**Polar metabolite profile of Fh1-floxed and Fh1-null mouse kidney epithelial cells with and without Hira disruption**

Mouse kidney epithelial cells carrying floxed Fh1, and an Fh1-null clone derived from them, all expressing Cas9, were compared with and without a guide RNA against Hira. Fumarate hydratase converts fumarate to malate in the TCA cycle, and its loss causes fumarate to build up, drive argininosuccinate and adenylosuccinate formation in reverse, and react with cysteine thiols (succination). HIRA is a histone H3.3 chaperone that surfaced in a screen as a gene whose loss boosts growth and invasion of Fh1-deficient cells. Polar metabolites were extracted and measured by HILIC LC-MS.

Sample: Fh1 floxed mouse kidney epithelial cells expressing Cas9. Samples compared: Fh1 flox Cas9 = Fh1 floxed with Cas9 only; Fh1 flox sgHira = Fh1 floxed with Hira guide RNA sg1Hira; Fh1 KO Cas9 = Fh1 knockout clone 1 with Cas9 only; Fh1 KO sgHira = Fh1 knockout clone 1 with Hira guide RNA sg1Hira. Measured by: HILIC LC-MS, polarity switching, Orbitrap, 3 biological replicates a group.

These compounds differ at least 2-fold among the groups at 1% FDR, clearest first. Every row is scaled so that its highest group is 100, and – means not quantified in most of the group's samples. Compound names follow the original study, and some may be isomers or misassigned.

S-(2-Succinyl)cysteine: Fh1 flox Cas9 = <1, Fh1 flox sgHira = <1, Fh1 KO Cas9 = 93, Fh1 KO sgHira = 100; S-Succinylglutathione: Fh1 flox Cas9 = <1, Fh1 flox sgHira = 1, Fh1 KO Cas9 = 91, Fh1 KO sgHira = 100; Argininosuccinic acid: Fh1 flox Cas9 = 1, Fh1 flox sgHira = 1, Fh1 KO Cas9 = 100, Fh1 KO sgHira = 99; SAICAR: Fh1 flox Cas9 = <1, Fh1 flox sgHira = <1, Fh1 KO Cas9 = 24, Fh1 KO sgHira = 100; Ophthalmic acid: Fh1 flox Cas9 = 100, Fh1 flox sgHira = 41, Fh1 KO Cas9 = 2, Fh1 KO sgHira = 2; Adenylosuccinic acid: Fh1 flox Cas9 = <1, Fh1 flox sgHira = <1, Fh1 KO Cas9 = 40, Fh1 KO sgHira = 100; Succinyladenosine: Fh1 flox Cas9 = <1, Fh1 flox sgHira = <1, Fh1 KO Cas9 = 91, Fh1 KO sgHira = 100; gamma-Glutamylcysteine: Fh1 flox Cas9 = 3, Fh1 flox sgHira = 4, Fh1 KO Cas9 = 55, Fh1 KO sgHira = 100; Fumaric acid: Fh1 flox Cas9 = 7, Fh1 flox sgHira = 5, Fh1 KO Cas9 = 74, Fh1 KO sgHira = 100; Succinic acid: Fh1 flox Cas9 = 16, Fh1 flox sgHira = 8, Fh1 KO Cas9 = 88, Fh1 KO sgHira = 100; Phosphocreatine: Fh1 flox Cas9 = 100, Fh1 flox sgHira = 58, Fh1 KO Cas9 = 8, Fh1 KO sgHira = 17; N-Acetylaspartic acid: Fh1 flox Cas9 = 100, Fh1 flox sgHira = 10, Fh1 KO Cas9 = 8, Fh1 KO sgHira = 9.
CAR 3:0: Fh1 flox Cas9 = 100, Fh1 flox sgHira = 39, Fh1 KO Cas9 = 6, Fh1 KO sgHira = 10; Cysteic acid: Fh1 flox Cas9 = 11, Fh1 flox sgHira = 8, Fh1 KO Cas9 = 34, Fh1 KO sgHira = 100; Choline: Fh1 flox Cas9 = 13, Fh1 flox sgHira = 7, Fh1 KO Cas9 = 47, Fh1 KO sgHira = 100; Aspartic acid: Fh1 flox Cas9 = 100, Fh1 flox sgHira = 84, Fh1 KO Cas9 = 15, Fh1 KO sgHira = 21; Malic acid: Fh1 flox Cas9 = 100, Fh1 flox sgHira = 76, Fh1 KO Cas9 = 14, Fh1 KO sgHira = 25; Cystathionine: Fh1 flox Cas9 = 39, Fh1 flox sgHira = 100, Fh1 KO Cas9 = 16, Fh1 KO sgHira = 15; N-Acetylglutamic acid: Fh1 flox Cas9 = 100, Fh1 flox sgHira = 66, Fh1 KO Cas9 = 17, Fh1 KO sgHira = 20; NADH: Fh1 flox Cas9 = 25, Fh1 flox sgHira = 10, Fh1 KO Cas9 = 86, Fh1 KO sgHira = 100; Glyceraldehyde 3-phosphate: Fh1 flox Cas9 = 46, Fh1 flox sgHira = 17, Fh1 KO Cas9 = 91, Fh1 KO sgHira = 100; CAR 16:0: Fh1 flox Cas9 = 39, Fh1 flox sgHira = 15, Fh1 KO Cas9 = 28, Fh1 KO sgHira = 100; CAR 16:1: Fh1 flox Cas9 = 32, Fh1 flox sgHira = 13, Fh1 KO Cas9 = 10, Fh1 KO sgHira = 100; CAR 2:0: Fh1 flox Cas9 = 35, Fh1 flox sgHira = 23, Fh1 KO Cas9 = 57, Fh1 KO sgHira = 100.
CAR 5:0: Fh1 flox Cas9 = 100, Fh1 flox sgHira = 37, Fh1 KO Cas9 = 24, Fh1 KO sgHira = 33; Glycerophosphoethanolamine: Fh1 flox Cas9 = 61, Fh1 flox sgHira = 24, Fh1 KO Cas9 = 66, Fh1 KO sgHira = 100; CAR 14:0: Fh1 flox Cas9 = 42, Fh1 flox sgHira = 15, Fh1 KO Cas9 = 18, Fh1 KO sgHira = 100; CAR 4:0: Fh1 flox Cas9 = 100, Fh1 flox sgHira = 59, Fh1 KO Cas9 = 26, Fh1 KO sgHira = 53; Phosphoserine: Fh1 flox Cas9 = 100, Fh1 flox sgHira = 100, Fh1 KO Cas9 = 20, Fh1 KO sgHira = 30; Lactic acid: Fh1 flox Cas9 = 44, Fh1 flox sgHira = 22, Fh1 KO Cas9 = 78, Fh1 KO sgHira = 100; Phosphoenolpyruvic acid: Fh1 flox Cas9 = 21, Fh1 flox sgHira = 16, Fh1 KO Cas9 = 87, Fh1 KO sgHira = 100; Sarcosine: Fh1 flox Cas9 = 55, Fh1 flox sgHira = 17, Fh1 KO Cas9 = 71, Fh1 KO sgHira = 100; N6,N6,N6-Trimethyllysine: Fh1 flox Cas9 = 35, Fh1 flox sgHira = 31, Fh1 KO Cas9 = 79, Fh1 KO sgHira = 100; dCTP: Fh1 flox Cas9 = 100, Fh1 flox sgHira = 60, Fh1 KO Cas9 = 22, Fh1 KO sgHira = 34; N-Acetylaspartylglutamic acid: Fh1 flox Cas9 = 100, Fh1 flox sgHira = 82, Fh1 KO Cas9 = 28, Fh1 KO sgHira = 37; Glutamic acid: Fh1 flox Cas9 = 100, Fh1 flox sgHira = 65, Fh1 KO Cas9 = 34, Fh1 KO sgHira = 35.
CDP-choline: Fh1 flox Cas9 = 52, Fh1 flox sgHira = 26, Fh1 KO Cas9 = 93, Fh1 KO sgHira = 100; Proline: Fh1 flox Cas9 = 100, Fh1 flox sgHira = 86, Fh1 KO Cas9 = 38, Fh1 KO sgHira = 39; Cysteinylglycine: Fh1 flox Cas9 = 33, Fh1 flox sgHira = 48, Fh1 KO Cas9 = 97, Fh1 KO sgHira = 100; Aconitic acid: Fh1 flox Cas9 = 100, Fh1 flox sgHira = 86, Fh1 KO Cas9 = 37, Fh1 KO sgHira = 44; NADP+: Fh1 flox Cas9 = 49, Fh1 flox sgHira = 32, Fh1 KO Cas9 = 100, Fh1 KO sgHira = 99; IMP: Fh1 flox Cas9 = 34, Fh1 flox sgHira = 32, Fh1 KO Cas9 = 75, Fh1 KO sgHira = 100; dTTP: Fh1 flox Cas9 = 100, Fh1 flox sgHira = 67, Fh1 KO Cas9 = 35, Fh1 KO sgHira = 47; UMP: Fh1 flox Cas9 = 38, Fh1 flox sgHira = 33, Fh1 KO Cas9 = 45, Fh1 KO sgHira = 100; Glutathione: Fh1 flox Cas9 = 41, Fh1 flox sgHira = 52, Fh1 KO Cas9 = 94, Fh1 KO sgHira = 100; N-Acetylserine: Fh1 flox Cas9 = 100, Fh1 flox sgHira = 84, Fh1 KO Cas9 = 40, Fh1 KO sgHira = 67; Orotidine: Fh1 flox Cas9 = 100, Fh1 flox sgHira = 58, Fh1 KO Cas9 = 29, Fh1 KO sgHira = 41; Betaine: Fh1 flox Cas9 = 100, Fh1 flox sgHira = 53, Fh1 KO Cas9 = 45, Fh1 KO sgHira = 79.
Coenzyme A: Fh1 flox Cas9 = 54, Fh1 flox sgHira = 29, Fh1 KO Cas9 = 100, Fh1 KO sgHira = 88; Guanosine: Fh1 flox Cas9 = 52, Fh1 flox sgHira = 25, Fh1 KO Cas9 = 41, Fh1 KO sgHira = 100; 4-Hydroxyphenylpyruvic acid: Fh1 flox Cas9 = 48, Fh1 flox sgHira = 44, Fh1 KO Cas9 = 100, Fh1 KO sgHira = 80; CTP: Fh1 flox Cas9 = 100, Fh1 flox sgHira = 60, Fh1 KO Cas9 = 43, Fh1 KO sgHira = 67; 2-Oxoglutaric acid: Fh1 flox Cas9 = 100, Fh1 flox sgHira = 74, Fh1 KO Cas9 = 48, Fh1 KO sgHira = 53; Orotic acid: Fh1 flox Cas9 = 34, Fh1 flox sgHira = 36, Fh1 KO Cas9 = 44, Fh1 KO sgHira = 100; UTP: Fh1 flox Cas9 = 100, Fh1 flox sgHira = 60, Fh1 KO Cas9 = 48, Fh1 KO sgHira = 79; Sedoheptulose 7-phosphate: Fh1 flox Cas9 = 100, Fh1 flox sgHira = 47, Fh1 KO Cas9 = 69, Fh1 KO sgHira = 56.

Fumarate-derived products such as S-(2-succinyl)cysteine, succinylglutathione, argininosuccinate and succinyladenosine are near the floor in the Fh1-floxed groups and high in both Fh1-null groups, alongside fumarate itself. Malate and aspartate are highest in the floxed cells, consistent with a block at the fumarate hydratase step. The Fh1-null cells are a single clone, so some differences from the floxed parental cells may reflect clonal variation.